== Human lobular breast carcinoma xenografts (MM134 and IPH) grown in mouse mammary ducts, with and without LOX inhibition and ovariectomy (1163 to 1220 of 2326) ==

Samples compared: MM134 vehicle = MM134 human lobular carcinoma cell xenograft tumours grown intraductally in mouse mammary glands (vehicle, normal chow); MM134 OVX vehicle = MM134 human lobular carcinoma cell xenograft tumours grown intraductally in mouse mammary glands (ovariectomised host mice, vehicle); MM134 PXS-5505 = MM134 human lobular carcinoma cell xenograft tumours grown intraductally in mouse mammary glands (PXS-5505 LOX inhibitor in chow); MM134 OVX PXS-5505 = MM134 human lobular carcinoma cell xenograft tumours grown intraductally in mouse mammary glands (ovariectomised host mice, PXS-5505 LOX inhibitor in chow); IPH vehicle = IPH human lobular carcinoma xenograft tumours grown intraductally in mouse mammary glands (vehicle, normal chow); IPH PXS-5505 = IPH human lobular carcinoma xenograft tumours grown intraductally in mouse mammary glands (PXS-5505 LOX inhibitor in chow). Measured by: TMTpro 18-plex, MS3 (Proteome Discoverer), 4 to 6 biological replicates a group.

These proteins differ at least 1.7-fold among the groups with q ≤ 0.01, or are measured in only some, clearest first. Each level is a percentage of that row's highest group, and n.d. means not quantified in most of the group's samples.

{"gene": "ACADSB", "protein name": "Short/branched chain specific acyl-CoA dehydrogenase, mitochondrial", "organism": "Homo sapiens", "MM134 vehicle": 51, "MM134 OVX vehicle": 100, "MM134 PXS-5505": 51, "MM134 OVX PXS-5505": 86, "IPH vehicle": 43, "IPH PXS-5505": 41}
{"gene": "PDIA3", "protein name": "Protein disulfide-isomerase A3", "organism": "Homo sapiens", "MM134 vehicle": 51, "MM134 OVX vehicle": 42, "MM134 PXS-5505": 44, "MM134 OVX PXS-5505": 43, "IPH vehicle": 100, "IPH PXS-5505": 92}
{"gene": "HDLBP", "protein name": "Vigilin", "organism": "Homo sapiens", "MM134 vehicle": 40, "MM134 OVX vehicle": 37, "MM134 PXS-5505": 44, "MM134 OVX PXS-5505": 36, "IPH vehicle": 100, "IPH PXS-5505": 91}
{"gene": "AMACR", "protein name": "Alpha-methylacyl-CoA racemase", "organism": "Homo sapiens", "MM134 vehicle": 46, "MM134 OVX vehicle": 53, "MM134 PXS-5505": 32, "MM134 OVX PXS-5505": 57, "IPH vehicle": 100, "IPH PXS-5505": 75}
{"gene": "DPM1", "protein name": "Dolichol-phosphate mannosyltransferase subunit 1", "organism": "Homo sapiens", "MM134 vehicle": 36, "MM134 OVX vehicle": 31, "MM134 PXS-5505": 26, "MM134 OVX PXS-5505": 34, "IPH vehicle": 79, "IPH PXS-5505": 100}
{"gene": "STX3", "protein name": "Syntaxin-3", "organism": "Homo sapiens", "MM134 vehicle": 60, "MM134 OVX vehicle": 40, "MM134 PXS-5505": 56, "MM134 OVX PXS-5505": 49, "IPH vehicle": 100, "IPH PXS-5505": 96}
{"gene": "ARMT1", "protein name": "Damage-control phosphatase ARMT1", "organism": "Homo sapiens", "MM134 vehicle": 100, "MM134 OVX vehicle": 55, "MM134 PXS-5505": 79, "MM134 OVX PXS-5505": 52, "IPH vehicle": 39, "IPH PXS-5505": 34}
{"gene": "USP47", "protein name": "Ubiquitin carboxyl-terminal hydrolase 47", "organism": "Homo sapiens", "MM134 vehicle": 96, "MM134 OVX vehicle": 100, "MM134 PXS-5505": 95, "MM134 OVX PXS-5505": 93, "IPH vehicle": 47, "IPH PXS-5505": 47}
{"gene": "PACSIN3", "protein name": "Protein kinase C and casein kinase substrate in neurons protein 3", "organism": "Homo sapiens", "MM134 vehicle": 40, "MM134 OVX vehicle": 38, "MM134 PXS-5505": 24, "MM134 OVX PXS-5505": 30, "IPH vehicle": 100, "IPH PXS-5505": 81}
{"gene": "NPC2", "protein name": "NPC intracellular cholesterol transporter 2", "organism": "Homo sapiens", "MM134 vehicle": 50, "MM134 OVX vehicle": 43, "MM134 PXS-5505": 46, "MM134 OVX PXS-5505": 50, "IPH vehicle": 100, "IPH PXS-5505": 86}
{"gene": "AHNAK", "protein name": "Neuroblast differentiation-associated protein AHNAK", "organism": "Homo sapiens", "MM134 vehicle": 100, "MM134 OVX vehicle": 57, "MM134 PXS-5505": 47, "MM134 OVX PXS-5505": 55, "IPH vehicle": 29, "IPH PXS-5505": 25}
{"gene": "DGAT1", "protein name": "Diacylglycerol O-acyltransferase 1", "organism": "Homo sapiens", "MM134 vehicle": 42, "MM134 OVX vehicle": 35, "MM134 PXS-5505": 36, "MM134 OVX PXS-5505": 29, "IPH vehicle": 100, "IPH PXS-5505": 98}
{"gene": "SMARCA5", "protein name": "SWI/SNF-related matrix-associated actin-dependent regulator of chromatin subfamily A member 5", "organism": "Homo sapiens", "MM134 vehicle": 98, "MM134 OVX vehicle": 100, "MM134 PXS-5505": 78, "MM134 OVX PXS-5505": 76, "IPH vehicle": 34, "IPH PXS-5505": 33}
{"gene": "TTC13", "protein name": "Tetratricopeptide repeat protein 13", "organism": "Homo sapiens", "MM134 vehicle": 45, "MM134 OVX vehicle": 44, "MM134 PXS-5505": 52, "MM134 OVX PXS-5505": 46, "IPH vehicle": 94, "IPH PXS-5505": 100}
{"gene": "GNPAT", "protein name": "Dihydroxyacetone phosphate acyltransferase", "organism": "Homo sapiens", "MM134 vehicle": 43, "MM134 OVX vehicle": 47, "MM134 PXS-5505": 39, "MM134 OVX PXS-5505": 50, "IPH vehicle": 100, "IPH PXS-5505": 96}
{"gene": "MANEAL", "protein name": "Glycoprotein endo-alpha-1,2-mannosidase-like protein", "organism": "Homo sapiens", "MM134 vehicle": 100, "MM134 OVX vehicle": 74, "MM134 PXS-5505": 64, "MM134 OVX PXS-5505": 74, "IPH vehicle": 36, "IPH PXS-5505": 46}
{"gene": "DDX3X", "protein name": "ATP-dependent RNA helicase DDX3X", "organism": "Homo sapiens", "MM134 vehicle": 44, "MM134 OVX vehicle": 42, "MM134 PXS-5505": 48, "MM134 OVX PXS-5505": 41, "IPH vehicle": 98, "IPH PXS-5505": 100}
{"gene": "GGH", "protein name": "Gamma-glutamyl hydrolase", "organism": "Homo sapiens", "MM134 vehicle": 58, "MM134 OVX vehicle": 30, "MM134 PXS-5505": 65, "MM134 OVX PXS-5505": 40, "IPH vehicle": 95, "IPH PXS-5505": 100}
{"gene": "Dpysl4", "protein name": "Dihydropyrimidinase-related protein 4", "organism": "Mus musculus", "MM134 vehicle": 100, "MM134 OVX vehicle": 85, "MM134 PXS-5505": 81, "MM134 OVX PXS-5505": 83, "IPH vehicle": 35, "IPH PXS-5505": 36}
{"gene": "PLAAT3", "protein name": "Phospholipase A and acyltransferase 3", "organism": "Homo sapiens", "MM134 vehicle": 78, "MM134 OVX vehicle": 95, "MM134 PXS-5505": 88, "MM134 OVX PXS-5505": 100, "IPH vehicle": 43, "IPH PXS-5505": 44}
{"gene": "CADM1", "protein name": "Cell adhesion molecule 1", "organism": "Homo sapiens", "MM134 vehicle": 81, "MM134 OVX vehicle": 83, "MM134 PXS-5505": 100, "MM134 OVX PXS-5505": 91, "IPH vehicle": 40, "IPH PXS-5505": 40}
{"gene": "Emc3", "protein name": "ER membrane protein complex subunit 3", "organism": "Mus musculus", "MM134 vehicle": 46, "MM134 OVX vehicle": 45, "MM134 PXS-5505": 50, "MM134 OVX PXS-5505": 45, "IPH vehicle": 100, "IPH PXS-5505": 93}
{"gene": "LANCL1", "protein name": "Glutathione S-transferase LANCL1", "organism": "Homo sapiens", "MM134 vehicle": 87, "MM134 OVX vehicle": 100, "MM134 PXS-5505": 83, "MM134 OVX PXS-5505": 97, "IPH vehicle": 33, "IPH PXS-5505": 35}
{"gene": "DTD1", "protein name": "D-aminoacyl-tRNA deacylase 1", "organism": "Homo sapiens", "MM134 vehicle": 78, "MM134 OVX vehicle": 100, "MM134 PXS-5505": 71, "MM134 OVX PXS-5505": 100, "IPH vehicle": 44, "IPH PXS-5505": 45}
{"gene": "OSBPL8", "protein name": "Oxysterol-binding protein-related protein 8", "organism": "Homo sapiens", "MM134 vehicle": 43, "MM134 OVX vehicle": 38, "MM134 PXS-5505": 36, "MM134 OVX PXS-5505": 34, "IPH vehicle": 100, "IPH PXS-5505": 88}
{"gene": "C19orf53", "protein name": "Leydig cell tumor 10 kDa protein homolog", "organism": "Homo sapiens", "MM134 vehicle": 100, "MM134 OVX vehicle": 75, "MM134 PXS-5505": 80, "MM134 OVX PXS-5505": 71, "IPH vehicle": 41, "IPH PXS-5505": 40}
{"gene": "SURF6", "protein name": "Surfeit locus protein 6", "organism": "Homo sapiens", "MM134 vehicle": 57, "MM134 OVX vehicle": 46, "MM134 PXS-5505": 46, "MM134 OVX PXS-5505": 40, "IPH vehicle": 94, "IPH PXS-5505": 100}
{"gene": "ENGASE", "protein name": "Cytosolic endo-beta-N-acetylglucosaminidase", "organism": "Homo sapiens", "MM134 vehicle": 100, "MM134 OVX vehicle": 99, "MM134 PXS-5505": 87, "MM134 OVX PXS-5505": 100, "IPH vehicle": 49, "IPH PXS-5505": 51}
{"gene": "ACAA1", "protein name": "3-ketoacyl-CoA thiolase, peroxisomal", "organism": "Homo sapiens", "MM134 vehicle": 41, "MM134 OVX vehicle": 47, "MM134 PXS-5505": 33, "MM134 OVX PXS-5505": 37, "IPH vehicle": 100, "IPH PXS-5505": 71}
{"gene": "IFT25", "protein name": "Intraflagellar transport protein 25 homolog", "organism": "Homo sapiens", "MM134 vehicle": 100, "MM134 OVX vehicle": 79, "MM134 PXS-5505": 86, "MM134 OVX PXS-5505": 82, "IPH vehicle": 43, "IPH PXS-5505": 44}
{"gene": "PBK", "protein name": "Lymphokine-activated killer T-cell-originated protein kinase", "organism": "Homo sapiens", "MM134 vehicle": 100, "MM134 OVX vehicle": 32, "MM134 PXS-5505": 68, "MM134 OVX PXS-5505": 27, "IPH vehicle": 40, "IPH PXS-5505": 41}
{"gene": "MECR", "protein name": "Enoyl-[acyl-carrier-protein] reductase, mitochondrial", "organism": "Homo sapiens", "MM134 vehicle": 98, "MM134 OVX vehicle": 98, "MM134 PXS-5505": 84, "MM134 OVX PXS-5505": 100, "IPH vehicle": 56, "IPH PXS-5505": 34}
{"gene": "DNAJB2", "protein name": "DnaJ homolog subfamily B member 2", "organism": "Homo sapiens", "MM134 vehicle": 60, "MM134 OVX vehicle": 52, "MM134 PXS-5505": 40, "MM134 OVX PXS-5505": 48, "IPH vehicle": 95, "IPH PXS-5505": 100}
{"gene": "CHKB", "protein name": "Choline/ethanolamine kinase", "organism": "Homo sapiens", "MM134 vehicle": 100, "MM134 OVX vehicle": 87, "MM134 PXS-5505": 87, "MM134 OVX PXS-5505": 91, "IPH vehicle": 46, "IPH PXS-5505": 44}
{"gene": "VPS35L", "protein name": "VPS35 endosomal protein-sorting factor-like", "organism": "Homo sapiens", "MM134 vehicle": 83, "MM134 OVX vehicle": 100, "MM134 PXS-5505": 87, "MM134 OVX PXS-5505": 78, "IPH vehicle": 26, "IPH PXS-5505": 25}
{"gene": "Wdfy1", "protein name": "WD repeat and FYVE domain-containing protein 1", "organism": "Mus musculus", "MM134 vehicle": 44, "MM134 OVX vehicle": 51, "MM134 PXS-5505": 48, "MM134 OVX PXS-5505": 46, "IPH vehicle": 100, "IPH PXS-5505": 88}
{"gene": "LMNB1", "protein name": "Lamin-B1", "organism": "Homo sapiens", "MM134 vehicle": 100, "MM134 OVX vehicle": 65, "MM134 PXS-5505": 69, "MM134 OVX PXS-5505": 70, "IPH vehicle": 32, "IPH PXS-5505": 32}
{"gene": "SELENOS", "protein name": "Selenoprotein S", "organism": "Homo sapiens", "MM134 vehicle": 55, "MM134 OVX vehicle": 26, "MM134 PXS-5505": 21, "MM134 OVX PXS-5505": 24, "IPH vehicle": 100, "IPH PXS-5505": 86}
{"gene": "HIP1", "protein name": "Huntingtin-interacting protein 1", "organism": "Homo sapiens", "MM134 vehicle": 45, "MM134 OVX vehicle": 34, "MM134 PXS-5505": 44, "MM134 OVX PXS-5505": 34, "IPH vehicle": 100, "IPH PXS-5505": 90}
{"gene": "TAF11", "protein name": "Transcription initiation factor TFIID subunit 11", "organism": "Homo sapiens", "MM134 vehicle": 100, "MM134 OVX vehicle": 86, "MM134 PXS-5505": 89, "MM134 OVX PXS-5505": 92, "IPH vehicle": 43, "IPH PXS-5505": 44}
{"gene": "Grcc10", "protein name": "Protein C10", "organism": "Mus musculus", "MM134 vehicle": 71, "MM134 OVX vehicle": 68, "MM134 PXS-5505": 100, "MM134 OVX PXS-5505": 89, "IPH vehicle": 37, "IPH PXS-5505": 35}
{"gene": "EARS2", "protein name": "Nondiscriminating glutamyl-tRNA synthetase EARS2, mitochondrial", "organism": "Homo sapiens", "MM134 vehicle": 43, "MM134 OVX vehicle": 43, "MM134 PXS-5505": 41, "MM134 OVX PXS-5505": 40, "IPH vehicle": 100, "IPH PXS-5505": 96}
{"gene": "C1orf198", "protein name": "Uncharacterized protein C1orf198", "organism": "Homo sapiens", "MM134 vehicle": 62, "MM134 OVX vehicle": 34, "MM134 PXS-5505": 51, "MM134 OVX PXS-5505": 45, "IPH vehicle": 100, "IPH PXS-5505": 94}
{"gene": "MTSS1", "protein name": "Protein MTSS 1", "organism": "Homo sapiens", "MM134 vehicle": 60, "MM134 OVX vehicle": 39, "MM134 PXS-5505": 44, "MM134 OVX PXS-5505": 49, "IPH vehicle": 90, "IPH PXS-5505": 100}
{"gene": "CHORDC1", "protein name": "Cysteine and histidine-rich domain-containing protein 1", "organism": "Homo sapiens", "MM134 vehicle": 59, "MM134 OVX vehicle": 41, "MM134 PXS-5505": 52, "MM134 OVX PXS-5505": 48, "IPH vehicle": 100, "IPH PXS-5505": 96}
{"gene": "BBS1", "protein name": "BBSome complex member BBS1", "organism": "Homo sapiens", "MM134 vehicle": 79, "MM134 OVX vehicle": 100, "MM134 PXS-5505": 85, "MM134 OVX PXS-5505": 81, "IPH vehicle": 46, "IPH PXS-5505": 32}
{"gene": "POFUT1", "protein name": "GDP-fucose protein O-fucosyltransferase 1", "organism": "Homo sapiens", "MM134 vehicle": 37, "MM134 OVX vehicle": 43, "MM134 PXS-5505": 35, "MM134 OVX PXS-5505": 36, "IPH vehicle": 97, "IPH PXS-5505": 100}
{"gene": "Cth", "protein name": "Cystathionine gamma-lyase", "organism": "Mus musculus", "MM134 vehicle": 89, "MM134 OVX vehicle": 92, "MM134 PXS-5505": 90, "MM134 OVX PXS-5505": 100, "IPH vehicle": 27, "IPH PXS-5505": 37}
{"gene": "RRM2", "protein name": "Ribonucleoside-diphosphate reductase subunit M2", "organism": "Homo sapiens", "MM134 vehicle": 100, "MM134 OVX vehicle": 33, "MM134 PXS-5505": 63, "MM134 OVX PXS-5505": 31, "IPH vehicle": 71, "IPH PXS-5505": 73}
{"gene": "GATD3B", "protein name": "Putative glutamine amidotransferase-like class 1 domain-containing protein 3B, mitochondrial", "organism": "Homo sapiens", "MM134 vehicle": 88, "MM134 OVX vehicle": 100, "MM134 PXS-5505": 81, "MM134 OVX PXS-5505": 95, "IPH vehicle": 44, "IPH PXS-5505": 48}
{"gene": "SLC30A5", "protein name": "Proton-coupled zinc antiporter SLC30A5", "organism": "Homo sapiens", "MM134 vehicle": 32, "MM134 OVX vehicle": 42, "MM134 PXS-5505": 37, "MM134 OVX PXS-5505": 39, "IPH vehicle": 98, "IPH PXS-5505": 100}
{"gene": "TFAP4", "protein name": "Transcription factor AP-4", "organism": "Homo sapiens", "MM134 vehicle": 100, "MM134 OVX vehicle": 73, "MM134 PXS-5505": 97, "MM134 OVX PXS-5505": 75, "IPH vehicle": 42, "IPH PXS-5505": 36}
{"gene": "VAPA", "protein name": "Vesicle-associated membrane protein-associated protein A", "organism": "Homo sapiens", "MM134 vehicle": 52, "MM134 OVX vehicle": 51, "MM134 PXS-5505": 42, "MM134 OVX PXS-5505": 50, "IPH vehicle": 100, "IPH PXS-5505": 94}
{"gene": "RAB19", "protein name": "Ras-related protein Rab-19", "organism": "Homo sapiens", "MM134 vehicle": 49, "MM134 OVX vehicle": 39, "MM134 PXS-5505": 40, "MM134 OVX PXS-5505": 42, "IPH vehicle": 100, "IPH PXS-5505": 99}
{"gene": "ACBD5", "protein name": "Acyl-CoA-binding domain-containing protein 5", "organism": "Homo sapiens", "MM134 vehicle": 41, "MM134 OVX vehicle": 29, "MM134 PXS-5505": 32, "MM134 OVX PXS-5505": 32, "IPH vehicle": 100, "IPH PXS-5505": 90}
{"gene": "GTF2H5", "protein name": "General transcription factor IIH subunit 5", "organism": "Homo sapiens", "MM134 vehicle": 100, "MM134 OVX vehicle": 67, "MM134 PXS-5505": 79, "MM134 OVX PXS-5505": 77, "IPH vehicle": 32, "IPH PXS-5505": 34}
{"gene": "PHF10", "protein name": "PHD finger protein 10", "organism": "Homo sapiens", "MM134 vehicle": 100, "MM134 OVX vehicle": 85, "MM134 PXS-5505": 81, "MM134 OVX PXS-5505": 96, "IPH vehicle": 45, "IPH PXS-5505": 44}
{"gene": "SSH3", "protein name": "Protein phosphatase Slingshot homolog 3", "organism": "Homo sapiens", "MM134 vehicle": 95, "MM134 OVX vehicle": 100, "MM134 PXS-5505": 87, "MM134 OVX PXS-5505": 97, "IPH vehicle": 50, "IPH PXS-5505": 44}